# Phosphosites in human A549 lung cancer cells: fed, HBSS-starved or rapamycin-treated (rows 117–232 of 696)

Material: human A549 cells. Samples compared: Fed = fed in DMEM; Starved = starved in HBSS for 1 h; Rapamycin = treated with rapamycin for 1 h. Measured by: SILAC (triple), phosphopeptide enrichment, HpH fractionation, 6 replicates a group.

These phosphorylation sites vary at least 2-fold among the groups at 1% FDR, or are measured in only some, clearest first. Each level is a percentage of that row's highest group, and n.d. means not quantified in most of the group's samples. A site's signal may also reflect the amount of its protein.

| gene name | site | accession | protein | Fed | Starved | Rapamycin |
| --- | --- | --- | --- | --- | --- | --- |
| LEMD3 | T209 | Q9Y2U8 | Inner nuclear membrane protein Man1 | 100 | 39 | 98 |
| MYCBP2 | S1624 | O75592 | E3 ubiquitin-protein ligase MYCBP2 | 42 | 100 | 40 |
| SEC14L1 | T234 | Q92503 | SEC14-like protein 1 | 100 | 45 | 25 |
| INCENP | S798 | Q9NQS7 | Inner centromere protein | 95 | 39 | 100 |
| PRR11 | S307 | Q96HE9 | Proline-rich protein 11 | 99 | 42 | 100 |
| ITPRID2 | S352 | P28290 | Protein ITPRID2 | 34 | 100 | 30 |
| ITPRID2 | S270 | P28290 | Protein ITPRID2 | 40 | 100 | 32 |
| MGA | S2127 | Q8IWI9 | MAX gene-associated protein | 39 | 100 | 45 |
| PRRC2C | S2686 | Q9Y520 | Protein PRRC2C | 100 | 38 | 100 |
| CDK5RAP2 | T1001 | Q96SN8 | CDK5 regulatory subunit-associated protein 2 | 97 | 39 | 100 |
| RASAL2 | S665 | Q9UJF2 | Ras GTPase-activating protein nGAP | 36 | 100 | 31 |
| LBR | T118 | Q14739 | Delta(14)-sterol reductase LBR | 100 | 34 | 92 |
| ZBTB38 | S1166 | Q8NAP3 | Zinc finger and BTB domain-containing protein 38 | 32 | 100 | 34 |
| TAOK2 | S9 | Q9UL54 | Serine/threonine-protein kinase TAO2 | 37 | 100 | 30 |
| HMGCR | S356 | P04035 | 3-hydroxy-3-methylglutaryl-coenzyme A reductase | 100 | 36 | 99 |
| SUN1 | S48 | O94901 | SUN domain-containing protein 1 | 100 | 40 | 98 |
| SOCS6 | S18 | O14544 | Suppressor of cytokine signaling 6 | 31 | 100 | 24 |
| ARK2N | S66 | Q96B23 | Protein ARK2N | 44 | 100 | 43 |
| KRT8 | S475 | P05787 | Keratin, type II cytoskeletal 8 | 100 | 36 | 37 |
| TPX2 | T72 | Q9ULW0 | Targeting protein for Xklp2 | 100 | 35 | 98 |
| C8orf33 | T19 | Q9H7E9 | UPF0488 protein C8orf33 | 100 | 31 | 85 |
| STK11IP | S404 | Q8N1F8 | Serine/threonine-protein kinase 11-interacting protein | 100 | 39 | 71 |
| AHNAK2 | S693 | Q8IVF2 | Protein AHNAK2 | 26 | 100 | 21 |
| AHNAK2 | S5714 | Q8IVF2 | Protein AHNAK2 | 35 | 100 | 37 |
| MKI67 | T1327 | P46013 | Proliferation marker protein Ki-67 | 100 | 34 | 93 |
| OSBPL3 | S34 | Q9H4L5 | Oxysterol-binding protein-related protein 3 | 28 | 100 | 31 |
| CARMIL1 | S880 | Q5VZK9 | F-actin-uncapping protein LRRC16A | 28 | 100 | 22 |
| LARP4B | S488 | Q92615 | La-related protein 4B | 100 | 37 | 97 |
| SFPQ | S33 | P23246 | Splicing factor, proline- and glutamine-rich | 100 | 31 | 92 |
| PDS5B | S1162 | Q9NTI5 | Sister chromatid cohesion protein PDS5 homolog B | 37 | 100 | 95 |
| ANKLE2 | S512 | Q86XL3 | Ankyrin repeat and LEM domain-containing protein 2 | 80 | 35 | 100 |
| LMNB1 | T20 | P20700 | Lamin-B1 | 93 | 41 | 100 |
| MKI67 | T1963 | P46013 | Proliferation marker protein Ki-67 | 99 | 34 | 100 |
| CDC6 | S45 | Q99741 | Cell division control protein 6 homolog | 100 | 43 | 99 |
| PRKRA | S18 | O75569 | Interferon-inducible double-stranded RNA-dependent protein kinase activator A | 45 | 100 | 39 |
| LLGL2 | S1000 | Q6P1M3 | LLGL scribble cell polarity complex component 2 | 99 | 30 | 100 |
| POM121C | S95 | A8CG34 | Nuclear envelope pore membrane protein POM 121C | 100 | 44 | 97 |
| AHNAK2 | S2666 | Q8IVF2 | Protein AHNAK2 | 39 | 100 | 34 |
| DEPDC5 | S579 | O75140 | GATOR1 complex protein DEPDC5 | 100 | 53 | 28 |
| RPS10-NUDT3 | T118 | S4R435 | Small ribosomal subunit protein eS10 | 100 | 42 | 69 |
| MKI67 | T2203 | P46013 | Proliferation marker protein Ki-67 | 100 | 38 | 97 |
| MKI67 | S1329 | P46013 | Proliferation marker protein Ki-67 | 100 | 36 | 100 |
| KCTD5 | S10 | Q9NXV2 | BTB/POZ domain-containing protein KCTD5 | 97 | 41 | 100 |
| LARP1 | T788 | Q6PKG0 | La-related protein 1 | 100 | 33 | 76 |
| MISP | T164 | Q8IVT2 | Mitotic interactor and substrate of PLK1 | 94 | 40 | 100 |
| MTSS2 | S456 | Q765P7 | Protein MTSS 2 | 32 | 100 | 27 |
| TRA2A | S2 | Q13595 | Transformer-2 protein homolog alpha | 100 | 38 | 54 |
| ARL6IP6 | S65 | Q8N6S5 | ADP-ribosylation factor-like protein 6-interacting protein 6 | 88 | 37 | 100 |
| EIF4EBP1 | S65 | Q13541 | Eukaryotic translation initiation factor 4E-binding protein 1 | 100 | 36 | 55 |
| AHNAK | T638 | Q09666 | Neuroblast differentiation-associated protein AHNAK | 100 | 35 | 93 |
| ITGB4 | S1501 | P16144 | Integrin beta-4 | 100 | 40 | 94 |
| HERC1 | S1328 | Q15751 | Probable E3 ubiquitin-protein ligase HERC1 | 100 | 45 | 27 |
| ANXA2 | S26 | P07355 | Annexin A2 | 41 | 100 | 31 |
| ENAH | S125 | Q8N8S7 | Protein enabled homolog | 39 | 100 | 28 |
| PGM3 | S64 | O95394 | Phosphoacetylglucosamine mutase | 25 | 100 | 29 |
| BCL9L | S118 | Q86UU0 | B-cell CLL/lymphoma 9-like protein | 37 | 100 | 35 |
| H1-3 | T180 | P16402 | Histone H1.3 | 100 | 41 | 95 |
| SLC7A11 | S11 | Q9UPY5 | Cystine/glutamate transporter | 43 | 100 | 30 |
| HPS4 | S355 | Q9NQG7 | BLOC-3 complex member HPS4 | 100 | 36 | 58 |
| DAP | S51 | P51397 | Death-associated protein 1 | 45 | 100 | 39 |
| MKI67 | T1557 | P46013 | Proliferation marker protein Ki-67 | 100 | 37 | 99 |
| TNKS1BP1 | S836 | Q9C0C2 | 182 kDa tankyrase-1-binding protein | 39 | 100 | 44 |
| MTOR | T2474 | P42345 | Serine/threonine-protein kinase mTOR | 78 | 39 | 100 |
| MKI67 | T1167 | P46013 | Proliferation marker protein Ki-67 | 100 | 44 | 100 |
| ULK1 | S588 | O75385 | Serine/threonine-protein kinase ULK1 | 100 | 31 | 54 |
| EIF4G1 | S1194 | Q04637 | Eukaryotic translation initiation factor 4 gamma 1 | 100 | 44 | 73 |
| SFSWAP | S893 | Q12872 | Splicing factor, suppressor of white-apricot homolog | 100 | 28 | 49 |
| DNMBP | S684 | Q6XZF7 | Dynamin-binding protein | 46 | 100 | 33 |
| HSPB1 | S15 | P04792 | Heat shock protein beta-1 | 27 | 100 | 32 |
| AHNAK2 | S497 | Q8IVF2 | Protein AHNAK2 | 25 | 100 | 19 |
| DNAJC2 | S49 | Q99543 | DnaJ homolog subfamily C member 2 | 100 | 46 | 25 |
| PNISR | S290 | Q8TF01 | Arginine/serine-rich protein PNISR | 100 | 32 | 40 |
| PCBP1 | S264 | Q15365 | Poly(rC)-binding protein 1 | 100 | 41 | 42 |
| CDCA2 | S591 | Q69YH5 | Cell division cycle-associated protein 2 | 100 | 44 | 100 |
| R3HDM1 | S973 | Q15032 | R3H domain-containing protein 1 | 32 | 100 | 30 |
| SRBD1 | S964 | Q8N5C6 | S1 RNA-binding domain-containing protein 1 | 100 | 44 | 98 |
| GPBP1 | S381 | Q86WP2 | Vasculin | 100 | 40 | 49 |
| PHIP | S692 | Q8WWQ0 | PH-interacting protein | 98 | 44 | 100 |
| ARHGAP11A | T508 | Q6P4F7 | Rho GTPase-activating protein 11A | 96 | 47 | 100 |
| MPZL1 | S208 | O95297 | Myelin protein zero-like protein 1 | 36 | 100 | 30 |
| AHNAK2 | S4046 | Q8IVF2 | Protein AHNAK2 | 34 | 100 | 31 |
| POM121 | S108 | Q96HA1 | Nuclear envelope pore membrane protein POM 121 | 100 | 42 | 100 |
| AHNAK2 | S1346 | Q8IVF2 | Protein AHNAK2 | 28 | 100 | 36 |
| SVIL | S968 | O95425 | Supervillin | 38 | 100 | 29 |
| MKI67 | T2212 | P46013 | Proliferation marker protein Ki-67 | 93 | 35 | 100 |
| SRGAP1 | S940 | Q7Z6B7 | SLIT-ROBO Rho GTPase-activating protein 1 | 30 | 100 | 37 |
| ANKLE2 | S804 | Q86XL3 | Ankyrin repeat and LEM domain-containing protein 2 | 91 | 41 | 100 |
| GIGYF2 | S139 | Q6Y7W6 | GRB10-interacting GYF protein 2 | 44 | 100 | 25 |
| CDCA3 | S94 | Q99618 | Cell division cycle-associated protein 3 | 42 | 100 | 36 |
| NOLC1 | T607 | Q14978 | Nucleolar and coiled-body phosphoprotein 1 | 84 | 46 | 100 |
| SERBP1 | S330 | Q8NC51 | SERPINE1 mRNA-binding protein 1 | 37 | 100 | 41 |
| LEMD3 | S187 | Q9Y2U8 | Inner nuclear membrane protein Man1 | 94 | 45 | 100 |
| AKAP13 | T2411 | Q12802 | A-kinase anchor protein 13 | 33 | 100 | 32 |
| SELENOS | S140 | Q9BQE4 | Selenoprotein S | 92 | 44 | 100 |
| EIF4G1 | T205 | Q04637 | Eukaryotic translation initiation factor 4 gamma 1 | 100 | 46 | 81 |
| GAPVD1 | S902 | Q14C86 | GTPase-activating protein and VPS9 domain-containing protein 1 | 36 | 100 | 31 |
| NUP133 | T10 | Q8WUM0 | Nuclear pore complex protein Nup133 | 83 | 40 | 100 |
| GRB10 | S428 | Q13322 | Growth factor receptor-bound protein 10 | 100 | 36 | 68 |
| ELOVL5 | S285 | Q9NYP7 | Very long chain fatty acid elongase 5 | 100 | 45 | 98 |
| ANP32A | T15 | P39687 | Acidic leucine-rich nuclear phosphoprotein 32 family member A | 54 | 100 | 41 |
| AHNAK | S41 | Q09666 | Neuroblast differentiation-associated protein AHNAK | 96 | 46 | 100 |
| MYC | S21 | P01106 | Myc proto-oncogene protein | 100 | 30 | 73 |
| LSM14A | S178 | Q8ND56 | Protein LSM14 homolog A | 36 | 100 | 35 |
| ARHGEF11 | S35 | O15085 | Rho guanine nucleotide exchange factor 11 | 39 | 100 | 43 |
| NOLC1 | T610 | Q14978 | Nucleolar and coiled-body phosphoprotein 1 | 85 | 47 | 100 |
| GTF3C1 | S739 | Q12789 | General transcription factor 3C polypeptide 1 | 49 | 100 | 53 |
| CCNF | S774 | P41002 | Cyclin-F | 100 | 39 | 84 |
| PTPN12 | S435 | Q05209 | Tyrosine-protein phosphatase non-receptor type 12 | 39 | 100 | 40 |
| HERC1 | S1491 | Q15751 | Probable E3 ubiquitin-protein ligase HERC1 | 33 | 100 | 34 |
| LMNB1 | S23 | P20700 | Lamin-B1 | 92 | 48 | 100 |
| EIF4EBP2 | S65 | Q13542 | Eukaryotic translation initiation factor 4E-binding protein 2 | 100 | 25 | 43 |
| ADNP2 | S1024 | Q6IQ32 | Activity-dependent neuroprotector homeobox protein 2 | 100 | 23 | 30 |
| MKI67 | T2231 | P46013 | Proliferation marker protein Ki-67 | 100 | 40 | 98 |
| SGO1 | S468 | Q5FBB7 | Shugoshin 1 | 100 | 38 | 87 |
| CAMKK1 | S74 | Q8N5S9 | Calcium/calmodulin-dependent protein kinase kinase 1 | 38 | 100 | 35 |
| WIZ | T1337 | O95785 | Protein Wiz | 99 | 45 | 100 |